== Surface protein fraction of Mycobacterium marinum wild type, pecA mutant and pecA/pecB/pecC triple mutant ==

PecA (PE_PGRS35) is an aspartic protease that the ESX-5 type VII secretion system exports to the surface of Mycobacterium marinum, where it cleaves secreted PE_PGRS proteins. PecB (PE_PGRS16) and PecC (PE26) are related predicted aspartic proteases with similar secretion domains. Surface-associated proteins were stripped from wild-type bacteria, a pecA mutant and a pecA/pecB/pecC triple frameshift mutant made by CRISPR-Cas9 with the mild detergent Genapol X-080, then digested and identified by label-free mass spectrometry with a semi-specific search so that protease-generated peptide ends could be detected.

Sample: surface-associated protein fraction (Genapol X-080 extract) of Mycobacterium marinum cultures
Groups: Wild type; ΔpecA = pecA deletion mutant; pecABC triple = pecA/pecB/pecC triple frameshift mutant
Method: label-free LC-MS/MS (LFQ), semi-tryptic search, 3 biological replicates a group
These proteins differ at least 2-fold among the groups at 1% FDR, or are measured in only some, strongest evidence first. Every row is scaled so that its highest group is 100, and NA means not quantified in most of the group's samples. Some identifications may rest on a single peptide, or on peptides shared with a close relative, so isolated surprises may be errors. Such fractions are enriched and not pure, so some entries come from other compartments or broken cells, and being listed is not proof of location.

Symbol,Name,Wild type,ΔpecA,pecABC triple
MMAR_1950,"PPE family protein, PPE15_1",6,100,65
MMAR_1949,PE family protein,6,100,96
MMAR_4399,PE-PGRS family protein,5,100,86
MMAR_3728,"PE-PGRS family protein, PE_PGRS2",8,100,95
MMAR_4280,PE family protein,10,100,95
MMAR_3763,PE-PGRS family protein,9,100,81
MMAR_5339,PE-PGRS family protein,8,100,45
MMAR_5294,PE-PGRS family protein,8,100,94
MMAR_1402,PPE family protein,100,92,13
MMAR_2067,PE-PGRS family protein,10,100,83
MMAR_5453,Conserved hypothetical alanine rich secreted protein,7,81,100
MMAR_1195,"PE-PGRS family protein, PE_PGRS9_4",10,100,87
MMAR_5135,"PE-PGRS family protein, PE_PGRS15",16,99,100
esxP,ESAT-6-like protein,10,62,100
MMAR_0926,PPE family protein,37,100,13
MMAR_4562,PE-PGRS family protein,17,100,92
MMAR_0572,PE-PGRS family protein,18,93,100
MMAR_4995,PE-PGRS family protein,16,99,100
MMAR_2970,PE-PGRS family protein,12,100,58
esxP_3,ESAT-6-like protein,17,71,100
MMAR_3665,PPE family protein,50,100,17
MMAR_2969,PE-PGRS family protein,23,100,54
MMAR_5331,PPE family protein,69,100,11
PPE10,PPE family protein PPE10,18,79,100
esxP_2,ESAT-6-like protein,18,85,100
MMAR_4999,PE-PGRS family protein,17,100,65
MMAR_1639,PPE family protein,29,100,16
MMAR_1129,PPE family protein,68,100,19
MMAR_3400,PE-PGRS family protein,19,99,100
MMAR_1130,PPE family protein,56,100,17
MMAR_1469,PPE family protein,46,100,21
MMAR_2517,"PPE family protein, PPE23",22,100,77
MMAR_3443,"PPE family protein, PPE61_1",25,76,100
MMAR_1161,PE-PGRS family protein,23,96,100
MMAR_5448,PPE family protein,24,100,97
MMAR_3326,PE-PGRS family protein,20,97,100
MMAR_4735,PE-PGRS family protein,28,100,94
MMAR_3661,PPE family protein,29,100,93
MMAR_1139,PPE family protein,100,94,25
MMAR_3316,PE-PGRS family protein,24,100,73
MMAR_0445,Conserved transmembrane protein,32,46,100
MMAR_5417,PPE family protein,29,100,80
MMAR_0431,PE-PGRS family protein,29,83,100
rplJ,Large ribosomal subunit protein uL10,100,34,43
MMAR_1207,PE-PGRS family protein,34,100,100
nuoM,NADH dehydrogenase I (Chain M) NuoM (NADH-ubiquinone oxidoreductase chain M),34,59,100
rmlD,dTDP-4-dehydrorhamnose reductase,100,39,48
fadE17_1,Acyl-CoA dehydrogenase FadE17_1,100,44,42
MMAR_0685,PPE family protein,55,100,39
fadD5,Long-chain-fatty-acid--CoA ligase FadD13,100,44,44
cyp147G1,Cytochrome P450 147G1 Cyp147G1,100,47,74

Many PE_PGRS proteins are lowest in wild type and much higher in both mutants, which fits PecA removing their PE domains on the surface. A set of PPE proteins, including MMAR_1402, MMAR_1129, MMAR_0926 and MMAR_5331, is lowest in the triple mutant, while several ESAT-6-like EsxP proteins peak there. Protein-level intensities pool peptides from cleaved and uncleaved forms, so shifts may reflect altered processing or release from the surface rather than expression, and each mutant is a single engineered clone.